Phosphosite dynamics in budding yeast from metaphase I to metaphase II of meiosis

Diploid SK1 yeast cells were put into sporulation medium and held in pachytene of prophase I because the meiotic transcription factor Ndt80 was under an estradiol-inducible GAL promoter, driven by a Gal4–estrogen receptor fusion. Adding β-estradiol released them synchronously through meiosis I. Samples were taken every 10 minutes from metaphase I (50 min) through anaphase I (about 80 min) to metaphase II (140 min), and phosphopeptides were enriched and quantified with isobaric tags. Because the proteome stays largely stable over this window, most changes in phosphosite signal reflect phosphorylation rather than protein amount.

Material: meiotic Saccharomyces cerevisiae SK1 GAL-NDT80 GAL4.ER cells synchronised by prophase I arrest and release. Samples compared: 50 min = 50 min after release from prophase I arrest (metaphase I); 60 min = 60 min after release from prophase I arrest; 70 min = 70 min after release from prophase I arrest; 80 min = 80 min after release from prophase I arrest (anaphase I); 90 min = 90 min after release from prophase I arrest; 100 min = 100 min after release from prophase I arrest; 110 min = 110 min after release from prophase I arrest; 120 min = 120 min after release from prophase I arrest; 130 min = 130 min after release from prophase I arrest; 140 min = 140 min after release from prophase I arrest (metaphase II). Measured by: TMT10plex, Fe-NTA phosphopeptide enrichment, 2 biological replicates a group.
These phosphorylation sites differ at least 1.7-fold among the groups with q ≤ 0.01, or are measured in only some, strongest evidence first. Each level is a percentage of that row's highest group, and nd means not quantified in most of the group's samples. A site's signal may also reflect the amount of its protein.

symbol	residue	protein id	protein	50 min	60 min	70 min	80 min	90 min	100 min	110 min	120 min	130 min	140 min
DON1	S150	Q05610	Donuts protein 1	2	3	6	11	20	33	51	70	89	100
SSP1	S405	P38871	Sporulation-specific protein 1	9	11	14	21	32	47	62	79	92	100
ADY3	T171	Q07732	Accumulates dyads protein 3	9	11	18	28	40	54	68	82	94	100
DON1	T16	Q05610	Donuts protein 1	5	6	8	13	21	34	47	73	87	100
MIP6	S4	P38760	RNA-binding protein MIP6	13	15	21	28	39	55	69	85	93	100
ZIP1	S763	P31111	Synaptonemal complex protein ZIP1	100	80	43	23	13	11	9	9	8	9
YSW1	S180	P38280	Spore-specific protein YSW1	12	14	19	25	34	41	53	75	89	100
BFR1	T336	P38934	Nuclear segregation protein BFR1	14	16	21	33	44	58	70	83	94	100
ZIP1	S144	P31111	Synaptonemal complex protein ZIP1	100	89	72	37	19	15	13	13	12	11
SSP1	S543	P38871	Sporulation-specific protein 1	14	17	25	34	47	60	69	81	90	100
ZIP1	T147	P31111	Synaptonemal complex protein ZIP1	100	88	68	37	24	20	20	19	18	17
SSP1	S512	P38871	Sporulation-specific protein 1	14	16	21	30	44	60	69	80	89	100
CWP1	S138	P28319	Cell wall protein CWP1	17	20	27	35	46	57	69	81	93	100
SSP1	S129	P38871	Sporulation-specific protein 1	11	13	18	25	33	44	59	75	92	100
DON1	T100	Q05610	Donuts protein 1	12	12	14	15	18	23	36	58	84	100
YAT2	S912	P40017	Carnitine O-acetyltransferase YAT2	21	26	37	54	70	87	97	100	99	97
CST9	S310	Q06032	Chromosome stability protein 9	100	86	62	37	25	18	14	12	11	12
ZIP1	S127	P31111	Synaptonemal complex protein ZIP1	100	77	35	19	14	12	12	12	12	12
YML119W	S176	Q03208	Uncharacterized protein YML119W	19	26	38	52	59	65	71	83	94	100
YML119W	S310	Q03208	Uncharacterized protein YML119W	21	25	37	53	70	83	92	97	98	100
GAL7	S27	P08431	Galactose-1-phosphate uridylyltransferase	14	17	22	30	38	52	66	71	93	100
CWP1	T137	P28319	Cell wall protein CWP1	15	18	25	35	47	61	72	83	93	100
ADY3	S162	Q07732	Accumulates dyads protein 3	25	25	26	30	36	43	55	74	89	100
ZIP1	S89	P31111	Synaptonemal complex protein ZIP1	100	84	54	39	31	29	28	27	26	25
YDL186W	S39	P48568	Uncharacterized protein YDL186W	10	11	13	16	19	27	39	59	84	100
YML119W	S72	Q03208	Uncharacterized protein YML119W	29	34	46	61	75	85	90	94	97	100
SNX41	S188	Q04053	Sorting nexin-41	24	31	46	65	82	93	96	94	95	100
SPO21	T595	Q12411	Sporulation-specific protein 21	11	12	14	17	23	33	45	64	87	100
RPG1	S893	P38249	Eukaryotic translation initiation factor 3 subunit A	16	18	21	27	33	42	61	77	94	100
SPO13	S14	P23624	Meiosis-specific protein SPO13	99	100	99	91	74	52	34	23	19	18
OSW2	T568	Q12202	Outer spore wall protein 2	28	32	37	45	50	61	68	79	90	100
PFS1	T206	P38872	Prospore formation at selected spindle poles protein 1	17	24	39	58	73	76	81	86	96	100
SPC42	T357	P36094	Spindle pole body component SPC42	26	26	25	28	33	44	58	77	92	100
CDC3	S509	P32457	Cell division control protein 3	20	22	27	35	38	38	49	64	91	100
SPO74	S95	P45819	Sporulation-specific protein 74	23	24	28	33	42	52	59	77	87	100
SPR3	S47	P41901	Sporulation-regulated protein 3	22	27	36	48	52	56	64	75	94	100
PES4	T42	P39684	Protein PES4	11	12	13	19	24	32	44	63	86	100
RPS9B	S184	P05755	Small ribosomal subunit protein uS4B	25	26	29	36	47	62	75	86	96	100
AIM21	S206	P40563	Altered inheritance of mitochondria protein 21	24	30	41	60	79	94	98	99	98	100
NOT5	S258	Q12514	General negative regulator of transcription subunit 5	28	30	37	50	64	74	80	86	95	100
PMT6	S32	P42934	Dolichyl-phosphate-mannose--protein mannosyltransferase 6	29	34	41	53	63	75	89	97	100	99
IRC10	S541	Q08118	Uncharacterized protein IRC10	20	23	27	32	35	41	52	70	88	100
SPR3	S59	P41901	Sporulation-regulated protein 3	25	30	37	45	54	67	81	92	97	100
SPO21	S67	Q12411	Sporulation-specific protein 21	17	23	33	50	69	90	100	100	89	84
NMD3	S427	P38861	60S ribosomal export protein NMD3	22	30	41	60	76	93	99	100	95	95
ADY3	S117	Q07732	Accumulates dyads protein 3	19	25	36	49	59	66	73	83	92	100
DON1	S47	Q05610	Donuts protein 1	26	27	30	35	40	45	59	76	93	100
OSW2	S435	Q12202	Outer spore wall protein 2	24	25	28	35	40	46	56	75	91	100
JEN1	S81	P36035	Carboxylic acid transporter protein homolog	100	91	76	62	52	43	38	34	33	33
HXK2	S15	P04807	Hexokinase-2	100	95	79	67	54	42	34	30	27	26
CNM67	S85	P53865	Chaotic nuclear migration protein 67	19	24	36	51	65	78	83	89	91	100
SNF7	S18	P39929	Vacuolar-sorting protein SNF7	28	29	31	39	49	61	70	82	93	100
NET1	S1034	P47035	Nucleolar protein NET1	40	44	52	63	70	74	79	85	95	100
CST9	S412	Q06032	Chromosome stability protein 9	100	96	89	71	54	40	37	34	32	31
PES4	S520	P39684	Protein PES4	33	36	45	53	59	64	74	86	95	100
RIM4	S525	P38741	Meiotic activator RIM4	100	96	89	78	69	63	53	43	34	30
IGO2	S31	Q9P305	mRNA stability protein IGO2	39	39	42	48	57	68	76	86	93	100
DDR48	S191	P18899	Stress protein DDR48	28	29	35	45	57	69	86	92	100	96
FET5	S620	P43561	Iron transport multicopper oxidase FET5	41	42	45	51	57	63	73	83	96	100
HCR1	T75	Q05775	Eukaryotic translation initiation factor 3 subunit J	28	28	27	28	29	30	34	50	80	100
HXK1	S15	P04806	Hexokinase-1	100	93	76	59	49	38	31	28	26	25
SHS1	T539	Q07657	Seventh homolog of septin 1	39	42	49	58	65	72	83	93	98	100
RPS2	T30	P25443	Small ribosomal subunit protein uS5	100	88	74	58	55	53	50	46	41	40
CUE5	T367	Q08412	Ubiquitin-binding protein CUE5	31	35	44	55	61	64	71	79	94	100
ACM1	S188	Q08981	APC/C-CDH1 modulator 1	99	99	100	100	95	83	63	48	40	38
PDS1	S71	P40316	Securin	95	100	100	100	81	63	46	38	35	35
FTH1	S106	P38310	Iron transporter FTH1	40	41	43	47	52	60	74	83	97	100
BFR1	S241	P38934	Nuclear segregation protein BFR1	15	18	21	26	30	35	43	60	86	100
PAB1	S332	P04147	Polyadenylate-binding protein, cytoplasmic and nuclear	23	23	28	38	55	68	82	89	98	100
SEC21	S653	P32074	Coatomer subunit gamma	41	42	45	49	55	60	72	83	95	100
PFS1	T208	P38872	Prospore formation at selected spindle poles protein 1	29	38	54	73	85	90	93	96	99	100
RPS9A	S184	O13516	Small ribosomal subunit protein uS4A	43	43	44	50	57	65	75	85	95	100
SPO21	S119	Q12411	Sporulation-specific protein 21	35	38	45	58	78	100	98	92	73	71
TGL4	S713	P36165	Triacylglycerol lipase 4	36	42	52	64	71	81	89	94	99	100
STB3	S235	Q12427	Protein STB3	100	95	86	77	72	68	61	54	49	46
PBP1	S442	P53297	PAB1-binding protein 1	45	50	58	69	75	85	95	100	99	94
PFS1	S9	P38872	Prospore formation at selected spindle poles protein 1	45	49	59	74	84	93	98	100	99	97
GPA2	S61	P10823	Guanine nucleotide-binding protein alpha-2 subunit	43	43	45	50	58	65	72	85	92	100
SPA2	S883	P23201	Protein SPA2	44	47	52	59	67	76	84	93	96	100
MPS2	S149	P53159	Monopolar spindle protein 2	34	39	50	60	64	64	71	82	94	100
REC114	S377	P32841	Meiotic recombination protein REC114	100	92	80	71	67	64	57	52	46	44
ACM1	Y206	Q08981	APC/C-CDH1 modulator 1	96	99	100	95	83	68	53	42	39	39
CDH1	S239	P53197	APC/C activator protein CDH1	31	34	39	45	47	48	55	69	88	100
SUI3	S80	P09064	Eukaryotic translation initiation factor 2 subunit beta	38	36	36	37	39	43	47	62	83	100
SKG3	S701	Q06315	Protein SKG3	100	94	84	71	63	60	58	54	49	46
KSP1	S827	P38691	Serine/threonine-protein kinase KSP1	100	99	95	86	77	71	66	59	51	46
TVP38	S334	P36164	Golgi apparatus membrane protein TVP38	43	58	71	82	83	89	97	100	98	95
SEC4	S10	P07560	Ras-related protein SEC4	52	53	54	59	65	73	83	90	97	100
SPO73	T138	P40031	Sporulation-specific protein 73	42	43	46	51	56	62	69	80	93	100
DGR2	S716	P32330	2-deoxy-glucose resistant protein 2	52	55	58	68	78	87	91	93	96	100
SPO21	S187	Q12411	Sporulation-specific protein 21	43	45	52	64	80	99	100	95	78	75
IME2	S520	P32581	Meiosis induction protein kinase IME2/SME1	49	57	71	85	92	93	96	98	100	98
NET1	T676	P47035	Nucleolar protein NET1	45	49	59	73	82	91	94	98	99	100
MBF1	S28	O14467	Multiprotein-bridging factor 1	54	60	70	80	85	88	94	97	100	99
BIR1	S508	P47134	Chromosomal passenger complex protein BIR1	100	86	62	49	43	40	42	41	43	43
ECM11	S156	Q04110	Protein ECM11	86	91	100	98	88	71	57	45	38	35
SPC29	S121	P33419	Spindle pole component 29	38	38	38	43	52	65	74	89	92	100
NET1	S60	P47035	Nucleolar protein NET1	50	63	79	96	99	100	92	87	84	86
NAP1	S82	P25293	Nucleosome assembly protein	52	53	57	64	75	84	93	97	99	100
FUN12	S258	P39730	Eukaryotic translation initiation factor 5B	36	42	52	65	75	88	98	100	100	97
YGR130C	S44	P53278	Uncharacterized protein YGR130C	100	93	82	72	67	60	53	46	43	41
SPC29	T18	P33419	Spindle pole component 29	45	45	47	51	58	67	77	87	94	100
ZRG8	S17	P40021	Zinc-regulated protein 8	38	39	41	46	50	50	56	70	89	100
GGA1	S406	Q06336	ADP-ribosylation factor-binding protein GGA1	35	39	46	63	77	96	100	99	89	91
ACM1	S31	Q08981	APC/C-CDH1 modulator 1	83	90	96	100	87	72	56	47	43	44
SKG1	T273	P36169	Suppressor of lethality of KEX2 GAS1 double null mutant protein 1	31	32	36	41	45	49	61	77	92	100
GIS1	S425	Q03833	Transcriptional activator/repressor GIS1	34	35	37	39	43	48	57	72	89	100
PIB1	T190	Q06651	E3 ubiquitin-protein ligase PIB1	46	50	53	59	64	78	87	94	97	100
YER079W	S57	P40052	Uncharacterized protein YER079W	100	96	93	90	83	70	62	57	54	52
YPK1	T57	P12688	Serine/threonine-protein kinase YPK1	48	49	49	54	59	67	77	86	96	100
BOI2	S375	P39969	BEM1-interacting protein 2	100	96	86	71	58	51	47	44	43	42
ECM11	S169	Q04110	Protein ECM11	39	42	44	46	50	61	76	90	97	100
ABF1	S478	P14164	ARS-binding factor 1	44	48	58	74	81	81	83	86	98	100
ELC1	S2	Q03071	Elongin-C	100	99	94	87	76	69	64	59	58	55
BDF1	S630	P35817	Bromodomain-containing factor 1	100	93	83	72	66	60	58	54	55	55
SEG1	S85	Q04279	Eisosome protein SEG1	100	93	85	75	73	69	65	60	56	55
GIS1	S747	Q03833	Transcriptional activator/repressor GIS1	45	52	62	71	68	65	61	70	87	100
KEL1	S1003	P38853	Kelch repeat-containing protein 1	100	90	74	60	55	54	52	51	49	49
RCN2	S104	Q12044	Regulator of calcineurin 2	100	95	88	87	83	71	64	56	55	52
CDC37	S367	P06101	Hsp90 co-chaperone Cdc37	42	47	55	64	65	67	81	93	100	94
RIM15	S1094	P43565	Serine/threonine-protein kinase RIM15	100	96	87	80	74	70	63	57	52	53
ADY3	S234	Q07732	Accumulates dyads protein 3	44	52	66	87	96	100	97	88	77	69
RTS3	S172	P53289	Protein phosphatase type 2A regulatory subunit RTS3	100	96	92	79	66	54	52	52	56	56
GRH1	S155	Q04410	GRASP65 homolog protein 1	61	60	58	58	63	69	76	87	93	100
TLG2	S200	Q08144	t-SNARE affecting a late Golgi compartment protein 2	45	51	59	68	71	73	84	91	100	100
ADY3	S222	Q07732	Accumulates dyads protein 3	33	36	40	46	54	66	78	88	94	100
TGL4	S756	P36165	Triacylglycerol lipase 4	52	58	66	74	76	79	82	87	95	100
PFS1	T50	P38872	Prospore formation at selected spindle poles protein 1	32	41	60	82	98	100	84	61	43	38
GMC2	S83	Q06201	Grand meiotic recombination cluster protein 2	100	98	93	82	75	71	68	62	56	51
PES4	S519	P39684	Protein PES4	47	50	54	62	69	79	86	93	97	100
CDC5	T238	P32562	Cell cycle serine/threonine-protein kinase CDC5/MSD2	41	52	70	87	93	95	98	100	100	97
ABD1	S115	P32783	mRNA cap guanine-N(7) methyltransferase	50	67	81	100	97	97	79	59	38	36
SYP1	S347	P25623	Suppressor of yeast profilin deletion	100	95	81	72	61	59	54	52	49	51
TAT1	S6	P38085	Valine/tyrosine/tryptophan amino-acid permease 1	49	58	71	83	85	86	89	95	98	100
SIP1	S331	P32578	SNF1 protein kinase subunit beta-1	100	97	92	84	71	60	55	53	52	50
RTK1	S118	Q12100	Probable serine/threonine-protein kinase RTK1	38	47	65	83	91	96	100	99	95	91
ECM11	S170	Q04110	Protein ECM11	33	36	37	39	41	48	58	74	90	100
IGO1	S64	P53897	mRNA stability protein IGO1	100	97	88	82	75	71	65	56	49	48
VHS2	S61	P40463	Protein VHS2	100	96	90	82	77	71	65	61	57	56
MPP6	S150	P53725	M-phase phosphoprotein 6 homolog	100	88	75	56	56	51	50	47	50	50
LDO45	S83	P40218	Lipid droplet organization protein LDO45	50	52	51	55	56	61	64	73	87	100
TMA10	S79	Q06177	Translation machinery-associated protein 10	99	100	99	88	75	68	60	56	51	50
SPR3	S57	P41901	Sporulation-regulated protein 3	53	57	62	67	73	81	88	92	98	100
SPO13	S120	P23624	Meiosis-specific protein SPO13	92	95	100	92	79	61	52	48	47	46
HOS3	S533	Q02959	Histone deacetylase HOS3	48	49	51	55	60	66	72	84	94	100
SPA2	S979	P23201	Protein SPA2	56	59	63	70	75	83	89	94	98	100
JIP4	S360	Q03361	Uncharacterized protein JIP4	100	97	90	85	79	73	66	61	58	57
RPA49	S169	Q01080	DNA-directed RNA polymerase I subunit RPA49	52	59	68	79	86	98	100	95	89	89
SPC29	S77	P33419	Spindle pole component 29	43	46	47	55	54	58	66	78	93	100
DRE2	S206	P36152	Fe-S cluster assembly protein DRE2	100	93	79	64	51	44	38	36	37	36
NUM1	S2197	Q00402	Nuclear migration protein NUM1	100	95	89	79	77	77	72	66	55	52
UTP30	S270	P36144	Ribosome biogenesis protein UTP30	50	56	64	75	85	94	100	98	97	94
BLM10	S35	P43583	Proteasome activator BLM10	100	95	90	82	77	73	60	49	37	38
AKL1	S1072	P38080	Serine/threonine-protein kinase AKL1	100	96	87	79	71	66	61	57	54	55
ACM1	T161	Q08981	APC/C-CDH1 modulator 1	77	86	93	100	86	69	58	50	50	49
CUE5	S220	Q08412	Ubiquitin-binding protein CUE5	100	94	88	71	66	59	61	55	54	54
EDE1	S1100	P34216	EH domain-containing and endocytosis protein 1	93	100	95	100	83	74	63	56	49	48
IKS1	S96	P47042	Probable serine/threonine-protein kinase IKS1	100	97	95	83	74	64	59	57	58	59
BIM1	T137	P40013	Protein BIM1	100	94	78	67	58	61	66	65	59	53
EIS1	S763	Q05050	Eisosome protein 1	100	93	82	74	71	67	62	57	54	53
SPC42	S326	P36094	Spindle pole body component SPC42	41	41	42	45	48	52	65	77	95	100
LDO16	S125	P40219	Lipid droplet organization protein LDO16	50	54	64	78	88	96	100	99	98	97
NUP159	S940	P40477	Nucleoporin NUP159	99	100	93	93	84	80	62	51	40	43
MRK1	Y324	P50873	Serine/threonine-protein kinase MRK1	39	40	44	49	55	67	79	91	97	100
BIR1	S477	P47134	Chromosomal passenger complex protein BIR1	100	92	77	67	63	58	55	52	54	55
NET1	T192	P47035	Nucleolar protein NET1	45	49	58	73	89	100	94	83	79	78
PAL1	S391	Q05518	Protein PAL1	100	93	83	70	66	65	64	58	56	53
PTC1	S133	P35182	Protein phosphatase 2C homolog 1	55	61	70	81	86	88	91	93	97	100
SBP1	S231	P10080	Single-stranded nucleic acid-binding protein	57	61	67	78	81	84	90	93	100	99
CDC5	T23	P32562	Cell cycle serine/threonine-protein kinase CDC5/MSD2	51	64	85	98	100	91	85	77	75	73
DDI1	S378	P40087	DNA damage-inducible protein 1	57	63	73	79	86	93	99	100	99	99
FAR8	S167	Q05040	Factor arrest protein 8	54	60	66	74	78	89	95	100	95	93
UME6	S645	P39001	Transcriptional regulatory protein UME6	99	100	93	83	71	67	63	54	51	48
EIS1	S2	Q05050	Eisosome protein 1	100	92	82	73	72	73	70	64	54	46
UBP5	S316	P39944	Ubiquitin carboxyl-terminal hydrolase 5	51	61	72	79	74	74	81	92	99	100
CBF5	T378	P33322	H/ACA ribonucleoprotein complex subunit CBF5	100	98	93	88	84	85	77	68	56	55
ECM21	S33	P38167	Protein ECM21	54	57	64	69	71	72	74	85	92	100
BIM1	S139	P40013	Protein BIM1	100	91	78	71	66	65	63	59	56	53
YAT2	S786	P40017	Carnitine O-acetyltransferase YAT2	100	93	85	77	75	79	73	68	57	56
RFA2	S122	P26754	Replication factor A protein 2	100	98	93	81	73	60	56	51	53	52
ECM21	S1030	P38167	Protein ECM21	49	53	54	60	61	63	74	80	95	100
REC8	S136	Q12188	Meiotic recombination protein REC8	81	82	92	95	100	90	76	61	50	47
SCP160	S63	P06105	Protein SCP160	100	97	87	80	71	62	57	54	55	55
TMA10	S28	Q06177	Translation machinery-associated protein 10	51	57	68	81	90	99	100	98	93	91
PFK1	S201	P16861	ATP-dependent 6-phosphofructokinase subunit alpha	50	50	51	53	58	62	72	84	94	100
PAL1	S393	Q05518	Protein PAL1	100	92	82	67	61	60	59	57	54	53
ACS1	S699	Q01574	Acetyl-coenzyme A synthetase 1	53	57	67	74	77	77	80	86	94	100
CUE5	S351	Q08412	Ubiquitin-binding protein CUE5	100	93	86	75	74	75	67	58	50	47
AIM21	S477	P40563	Altered inheritance of mitochondria protein 21	100	97	90	86	82	78	70	63	58	58
CDC14	S429	Q00684	Tyrosine-protein phosphatase CDC14	55	61	73	80	82	80	81	87	94	100
MBF1	S143	O14467	Multiprotein-bridging factor 1	52	55	61	74	82	91	93	96	98	100
RTT102	S140	P53330	Regulator of Ty1 transposition protein 102	50	54	59	66	71	77	82	90	96	100
EAP1	S327	P36041	Protein EAP1	73	68	63	59	57	60	63	75	89	100
BRE2	S160	P43132	COMPASS component BRE2	54	64	76	89	92	91	97	94	100	96
TPM2	S157	P40414	Tropomyosin-2	49	52	53	61	61	64	71	84	94	100
RSA3	S7	Q05942	Ribosome assembly protein 3	60	73	93	100	96	86	75	65	59	57
STM1	S73	P39015	Suppressor protein STM1	57	59	61	69	77	87	93	97	98	100
EGD1	T151	Q02642	Nascent polypeptide-associated complex subunit beta-1	56	62	71	87	95	100	97	95	98	100
SEC18	S226	P18759	Vesicular-fusion protein SEC18	53	56	63	71	84	87	89	92	95	100
NPL6	S2	P32832	Chromatin structure-remodeling complex subunit RSC7	55	57	63	65	60	55	67	79	98	100
BUD6	S327	P41697	Bud site selection protein 6	53	55	59	69	75	83	93	99	100	98
HYP2	T7	P23301	Eukaryotic translation initiation factor 5A-1	100	93	86	75	73	78	71	66	57	54
DPB4	S183	Q04603	DNA polymerase epsilon subunit D	100	91	82	69	69	64	60	57	57	60
IRR1	S28	P40541	Cohesin subunit SCC3	56	64	79	96	95	94	85	88	92	100
MPS3	S44	P47069	Spindle pole body assembly component MPS3	56	65	77	88	91	93	100	99	99	97
SRP1	S28	Q02821	Importin subunit alpha	56	61	68	73	76	85	92	97	98	100
SEC7	S1220	P11075	ADP-ribosylation factor guanine nucleotide-exchange factor SEC7	100	94	85	72	68	68	64	57	55	53
SPC110	T18	P32380	Spindle pole body component 110	91	97	100	98	81	71	62	63	59	57

Several synaptonemal complex protein ZIP1 sites (S127, S144, T147, S763) fall steeply by about 80–90 min, as prophase structures are dismantled, and SPO13 S14 declines after anaphase I. Sites on proteins of the prospore membrane and meiosis II programme, including DON1, SSP1 and ADY3 sites and SPO21 T595, rise steadily toward metaphase II. The rising GAL7 site probably reflects activation of GAL genes by the estradiol-responsive Gal4 fusion used for synchronisation.